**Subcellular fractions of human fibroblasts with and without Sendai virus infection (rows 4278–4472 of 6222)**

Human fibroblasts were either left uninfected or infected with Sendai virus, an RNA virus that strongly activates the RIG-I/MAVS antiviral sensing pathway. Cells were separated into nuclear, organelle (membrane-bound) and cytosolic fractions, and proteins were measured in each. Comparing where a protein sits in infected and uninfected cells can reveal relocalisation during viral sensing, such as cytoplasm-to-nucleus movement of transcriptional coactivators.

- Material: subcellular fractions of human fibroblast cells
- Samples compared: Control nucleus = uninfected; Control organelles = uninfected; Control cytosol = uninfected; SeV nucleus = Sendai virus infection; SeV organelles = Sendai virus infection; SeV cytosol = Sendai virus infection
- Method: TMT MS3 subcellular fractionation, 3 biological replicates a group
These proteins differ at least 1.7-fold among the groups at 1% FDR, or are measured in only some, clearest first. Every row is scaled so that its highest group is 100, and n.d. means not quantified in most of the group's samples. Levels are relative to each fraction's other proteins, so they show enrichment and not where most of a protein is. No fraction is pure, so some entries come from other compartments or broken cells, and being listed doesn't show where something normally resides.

gene,protein_name,Control nucleus,Control organelles,Control cytosol,SeV nucleus,SeV organelles,SeV cytosol
SLFN5,Schlafen family member 5,100,32,24,80,28,26
RPL38,Large ribosomal subunit protein eL38,47,90,29,48,100,25
NDUFB5,"NADH dehydrogenase [ubiquinone] 1 beta subcomplex subunit 5, mitochondrial",100,65,27,78,86,16
CHMP7,Charged multivesicular body protein 7,29,42,100,31,39,89
COPS7A,COP9 signalosome complex subunit 7a,49,31,80,55,34,100
TM9SF1,Transmembrane 9 superfamily member 1,67,100,18,75,91,17
CYFIP2,Cytoplasmic FMR1-interacting protein 2,37,89,62,38,100,66
RPS7,Small ribosomal subunit protein eS7,42,100,36,48,85,36
NIPSNAP2,Protein NipSnap homolog 2,65,100,30,58,91,28
TOM1L1,TOM1-like protein 1,33,44,96,32,47,100
P3H1,Prolyl 3-hydroxylase 1,100,87,35,95,97,40
FIRRM,FIGNL1-interacting regulator of recombination and mitosis,100,33,50,93,23,49
BRK1,Protein BRICK1,33,58,100,37,65,86
GTF3C3,General transcription factor 3C polypeptide 3,91,32,35,100,23,37
GPR176,G-protein coupled receptor 176,74,98,15,63,100,14
EIF4A2,Eukaryotic initiation factor 4A-II,34,58,96,35,57,100
PRCP,Lysosomal Pro-X carboxypeptidase,36,100,26,38,97,25
NFU1,"NFU1 iron-sulfur cluster scaffold homolog, mitochondrial",72,100,27,65,82,27
SARS2,"Serine--tRNA ligase, mitochondrial",73,100,38,72,87,34
TBC1D10A,TBC1 domain family member 10A,100,78,40,100,95,36
RPUSD4,"Pseudouridylate synthase RPUSD4, mitochondrial",75,99,23,71,100,26
PTDSS2,Phosphatidylserine synthase 2,81,91,14,86,100,14
ZNF579,Zinc finger protein 579,96,21,26,100,22,28
G3BP1,Ras GTPase-activating protein-binding protein 1,51,97,40,48,100,34
NBR1,Next to BRCA1 gene 1 protein,34,76,100,32,73,97
ZNF217,Zinc finger protein 217,100,27,27,100,26,28
CENPF,Centromere protein F,69,44,30,100,39,28
SERPINH1,Serpin H1,79,100,37,77,95,45
SHCBP1,SHC SH2 domain-binding protein 1,82,33,92,100,30,78
PPT2,Lysosomal thioesterase PPT2,29,100,24,29,99,25
BRD8,Bromodomain-containing protein 8,100,25,39,84,24,34
ZC3H12C,Probable ribonuclease ZC3H12C,21,39,61,27,45,100
ACACB,Acetyl-CoA carboxylase 2,28,52,96,30,57,100
COQ9,"Ubiquinone biosynthesis protein COQ9, mitochondrial",80,100,29,72,85,34
TRIM38,E3 ubiquitin-protein ligase TRIM38,36,33,77,39,41,100
ACTR8,Actin-related protein 8,100,36,54,90,33,62
PLSCR3,Phospholipid scramblase 3,48,100,22,47,94,23
TRIM14,Tripartite motif-containing protein 14,28,60,24,37,100,27
SERINC1,Serine incorporator 1,37,98,35,35,100,32
MAP7D1,MAP7 domain-containing protein 1,40,100,100,42,96,94
PCDHGA10,Protocadherin gamma-A10,69,100,10,63,68,11
NDUFV3,"NADH dehydrogenase [ubiquinone] flavoprotein 3, mitochondrial",72,100,32,66,100,27
CTSB,Cathepsin B,44,100,37,44,97,44
MRPL19,Large ribosomal subunit protein bL19m,80,100,36,71,96,34
TPST1,Protein-tyrosine sulfotransferase 1,47,100,36,48,98,33
CPSF1,Cleavage and polyadenylation specificity factor subunit 1,100,34,32,97,28,32
MRPL58,Large ribosomal subunit protein mL62,95,98,27,86,100,24
PLEKHO1,Pleckstrin homology domain-containing family O member 1,55,100,32,51,99,34
TRABD,TraB domain-containing protein,60,100,14,56,84,15
HPS3,BLOC-2 complex member HPS3,36,56,100,36,57,100
NEDD8,Ubiquitin-like protein NEDD8,42,32,100,46,35,99
MESD,LRP chaperone MESD,82,100,32,77,100,36
MAGED4,Melanoma-associated antigen D4,32,29,82,35,31,100
PPP1CB,Serine/threonine-protein phosphatase PP1-beta catalytic subunit,41,41,90,38,42,100
DAD1,Dolichyl-diphosphooligosaccharide--protein glycosyltransferase subunit DAD1,70,100,26,68,90,28
MYO10,Unconventional myosin-X,37,65,86,39,75,100
BRD3,Bromodomain-containing protein 3,100,24,17,87,21,16
ZMYM4,Zinc finger MYM-type protein 4,88,32,41,100,26,38
STK24,Serine/threonine-protein kinase 24,42,43,100,45,48,96
MYCBP2,E3 ubiquitin-protein ligase MYCBP2,36,100,74,38,93,84
HACD1,Very-long-chain (3R)-3-hydroxyacyl-CoA dehydratase 1,76,100,20,74,99,18
EHHADH,Peroxisomal bifunctional enzyme,82,100,28,80,94,28
NUP54,Nucleoporin p54,100,39,50,99,36,49
MPRIP,Myosin phosphatase Rho-interacting protein,100,73,40,96,69,36
MRPL15,Large ribosomal subunit protein uL15m,94,100,31,81,94,29
STX18,Syntaxin-18,63,100,21,61,97,21
JAM3,Junctional adhesion molecule C,64,100,23,69,94,23
TADA3,Transcriptional adapter 3,100,33,52,88,33,53
NDUFA13,NADH dehydrogenase [ubiquinone] 1 alpha subcomplex subunit 13,60,100,24,52,91,24
HSPE1,"10 kDa heat shock protein, mitochondrial",77,100,31,71,91,32
CRTC2,CREB-regulated transcription coactivator 2,44,30,100,61,30,71
IMP3,U3 small nucleolar ribonucleoprotein protein IMP3,100,34,24,93,21,24
CNTNAP1,Contactin-associated protein 1,89,92,30,88,100,33
RSL24D1,Probable ribosome biogenesis protein RLP24,100,29,32,82,25,31
WDR41,WD repeat-containing protein 41,28,42,100,27,40,90
ARF1,ADP-ribosylation factor 1,30,70,79,31,74,100
EXOC6B,Exocyst complex component 6B,67,99,33,68,100,32
HSPD1,"60 kDa heat shock protein, mitochondrial",79,100,37,75,97,40
DNAJC17,DnaJ homolog subfamily C member 17,100,30,54,84,32,54
RHOT2,Mitochondrial Rho GTPase 2,84,100,34,82,93,30
TES,Testin,48,35,100,49,40,93
STK4,Serine/threonine-protein kinase 4,33,40,100,38,44,91
MORF4L2,Mortality factor 4-like protein 2,100,29,24,87,28,26
RPL14,Large ribosomal subunit protein eL14,48,100,36,50,90,35
COL7A1,Collagen alpha-1(VII) chain,97,100,32,88,93,32
AP2A1,AP-2 complex subunit alpha-1,68,93,38,60,100,37
MRPL11,Large ribosomal subunit protein uL11m,64,100,24,65,84,26
MAN1A2,"Mannosyl-oligosaccharide 1,2-alpha-mannosidase IB",43,100,26,42,97,23
UGGT1,UDP-glucose:glycoprotein glucosyltransferase 1,85,100,38,85,100,44
SMARCA2,SWI/SNF-related matrix-associated actin-dependent regulator of chromatin subfamily A member 2,100,26,23,93,20,23
JAG1,Protein jagged-1,64,100,30,50,75,26
PPP1R37,Protein phosphatase 1 regulatory subunit 37,22,67,100,25,66,100
COMMD3,COMM domain-containing protein 3,40,96,68,38,100,69
TOR4A,Torsin-4A,76,98,33,71,100,38
LUM,Lumican,65,100,42,53,78,36
ATP11B,Phospholipid-transporting ATPase IF,50,100,27,36,78,25
JMJD1C,Probable JmjC domain-containing histone demethylation protein 2C,100,38,35,98,35,34
FADS3,Fatty acid desaturase 3,67,88,23,77,100,31
OTUD7B,OTU domain-containing protein 7B,38,52,100,38,55,100
SCML2,Sex comb on midleg-like protein 2,100,33,22,89,25,19
SCFD2,Sec1 family domain-containing protein 2,72,100,31,78,93,30
EED,Polycomb protein EED,100,35,38,89,33,39
ELMOD2,ELMO domain-containing protein 2,67,100,16,69,91,14
SLC25A11,Mitochondrial 2-oxoglutarate/malate carrier protein,57,100,32,58,91,35
OSTC,Oligosaccharyltransferase complex subunit OSTC,89,96,37,91,100,32
BCL9L,B-cell CLL/lymphoma 9-like protein,100,34,59,89,33,66
NUMB,Protein numb homolog,64,94,32,54,100,30
ERP44,Endoplasmic reticulum resident protein 44,52,100,33,48,87,39
USP10,Ubiquitin carboxyl-terminal hydrolase 10,47,100,43,46,100,41
EXOSC8,Exosome complex component RRP43,93,34,72,100,33,69
NUP205,Nuclear pore complex protein Nup205,80,30,37,100,27,39
HYOU1,Hypoxia up-regulated protein 1,76,99,42,75,100,45
YAF2,YY1-associated factor 2,49,12,21,100,13,22
MZT2A,Mitotic-spindle organizing protein 2A,38,100,43,35,91,41
TRAF3IP2,E3 ubiquitin ligase TRAF3IP2,30,31,78,37,45,100
BLOC1S2,Biogenesis of lysosome-related organelles complex 1 subunit 2,28,69,99,27,67,100
DAGLB,Diacylglycerol lipase-beta,37,100,49,34,98,45
SEMA3A,Semaphorin-3A,28,71,45,37,100,55
BRWD1,Bromodomain and WD repeat-containing protein 1,97,25,20,100,24,18
NCAPD3,Condensin-2 complex subunit D3,100,36,31,96,35,27
YES1,Tyrosine-protein kinase Yes,46,100,27,47,99,28
CALR,Calreticulin,62,100,38,66,86,45
MX2,Interferon-induced GTP-binding protein Mx2,23,20,21,63,60,100
FNIP1,Folliculin-interacting protein 1,30,42,100,30,46,83
SHROOM1,Protein Shroom1,29,35,100,34,43,97
ECT2,Protein ECT2,82,54,37,100,61,37
FKBP3,Peptidyl-prolyl cis-trans isomerase FKBP3,53,89,42,55,100,36
USP16,Ubiquitin carboxyl-terminal hydrolase 16,39,64,100,39,66,98
CCND1,G1/S-specific cyclin-D1,30,32,84,34,39,100
PMPCA,Mitochondrial-processing peptidase subunit alpha,79,100,35,73,88,44
EXOSC9,Exosome complex component RRP45,100,34,71,90,33,77
ZNF318,Zinc finger protein 318,92,28,30,100,25,30
DHX33,ATP-dependent RNA helicase DHX33,86,43,28,100,31,28
FHIP1B,FHF complex subunit HOOK-interacting protein 1B,32,37,100,32,45,91
MRPL9,Large ribosomal subunit protein bL9m,76,100,27,73,78,27
DUS3L,tRNA-dihydrouridine(47) synthase [NAD(P)(+)]-like,93,31,97,82,29,100
TMEM201,Transmembrane protein 201,92,32,20,100,21,18
ACD,Adrenocortical dysplasia protein homolog,80,32,100,93,34,92
FECH,"Ferrochelatase, mitochondrial",82,100,25,83,96,26
DOCK1,Dedicator of cytokinesis protein 1,40,96,44,37,100,43
FZD2,Frizzled-2,69,100,25,67,75,19
RABAC1,Prenylated Rab acceptor protein 1,36,100,36,40,87,36
CD276,CD276 antigen,49,100,15,54,97,13
SH2D4A,SH2 domain-containing protein 4A,39,55,81,34,51,100
DCUN1D4,DCN1-like protein 4,100,32,67,94,28,67
SCPEP1,Retinoid-inducible serine carboxypeptidase,40,100,39,37,91,47
CYFIP1,Cytoplasmic FMR1-interacting protein 1,40,87,64,40,100,60
DHX40,Probable ATP-dependent RNA helicase DHX40,98,38,69,100,32,71
GTF3C2,General transcription factor 3C polypeptide 2,93,33,26,100,26,24
SNPH,Syntaphilin,22,23,18,58,100,37
SMPD1,Sphingomyelin phosphodiesterase,40,96,31,39,100,34
MMADHC,Cobalamin trafficking protein CblD,29,48,98,29,45,100
RHBDF1,Inactive rhomboid protein 1,79,100,33,66,95,37
ZC3H7B,Zinc finger CCCH domain-containing protein 7B,48,98,41,43,100,40
LARP6,La-related protein 6,35,58,100,45,62,90
TOR1B,Torsin-1B,75,100,33,72,96,33
KDM5C,Lysine-specific demethylase 5C,67,28,86,70,29,100
TBC1D23,TBC1 domain family member 23,32,49,94,35,51,100
MRPS35,Small ribosomal subunit protein mS35,89,68,21,100,66,18
ARHGEF7,Rho guanine nucleotide exchange factor 7,41,73,100,41,71,96
SGF29,SAGA-associated factor 29,96,35,52,100,32,53
STAU2,Double-stranded RNA-binding protein Staufen homolog 2,47,100,41,46,91,37
RPL24,Large ribosomal subunit protein eL24,39,100,39,38,96,39
LMAN2L,VIP36-like protein,49,100,33,51,94,32
THOC6,THO complex subunit 6,100,29,20,98,26,18
RPS4X,"Small ribosomal subunit protein eS4, X isoform",51,100,43,54,91,42
RBM23,Probable RNA-binding protein 23,100,25,37,94,27,34
POGLUT2,Protein O-glucosyltransferase 2,76,100,31,73,97,33
ZNF687,Zinc finger protein 687,100,24,30,94,25,27
MYH10,Myosin-10,79,38,100,76,43,98
PPIF,"Peptidyl-prolyl cis-trans isomerase F, mitochondrial",87,100,34,88,94,29
CLEC16A,Protein CLEC16A,38,47,95,38,49,100
MIOS,GATOR2 complex protein MIOS,45,95,79,41,100,71
ZMIZ1,Zinc finger MIZ domain-containing protein 1,59,27,100,49,29,99
SPIN1,Spindlin-1,100,27,46,89,28,46
L3MBTL3,Lethal(3)malignant brain tumor-like protein 3,90,26,29,100,26,26
DAPK3,Death-associated protein kinase 3,77,86,40,76,100,35
FXR1,RNA-binding protein FXR1,51,93,44,49,100,38
DDX6,Probable ATP-dependent RNA helicase DDX6,37,98,55,34,100,49
EPSTI1,Epithelial-stromal interaction protein 1,43,30,22,99,100,60
ELF1,ETS-related transcription factor Elf-1,75,25,21,100,22,24
EXOSC4,Exosome complex component RRP41,88,25,49,100,26,54
ABHD16A,Phosphatidylserine lipase ABHD16A,70,92,29,72,100,33
PDLIM4,PDZ and LIM domain protein 4,100,33,46,84,36,49
SAMD4A,Protein Smaug homolog 1,34,74,100,38,83,91
ELMO2,Engulfment and cell motility protein 2,38,96,47,37,100,51
USP39,Ubiquitin carboxyl-terminal hydrolase 39,97,24,33,100,22,33
ATP5IF1,"ATPase inhibitor, mitochondrial",84,98,31,86,100,31
INTS8,Integrator complex subunit 8,100,33,35,88,31,33
LIMCH1,LIM and calponin homology domains-containing protein 1,83,34,87,59,36,100
RAB10,Ras-related protein Rab-10,58,91,37,55,100,40
RPS3,Small ribosomal subunit protein uS3,44,100,37,44,98,34
ARFGAP3,ADP-ribosylation factor GTPase-activating protein 3,42,58,100,41,54,97
CDC7,Cell division cycle 7-related protein kinase,100,34,36,98,35,32
SSR4,Translocon-associated protein subunit delta,100,82,27,87,72,20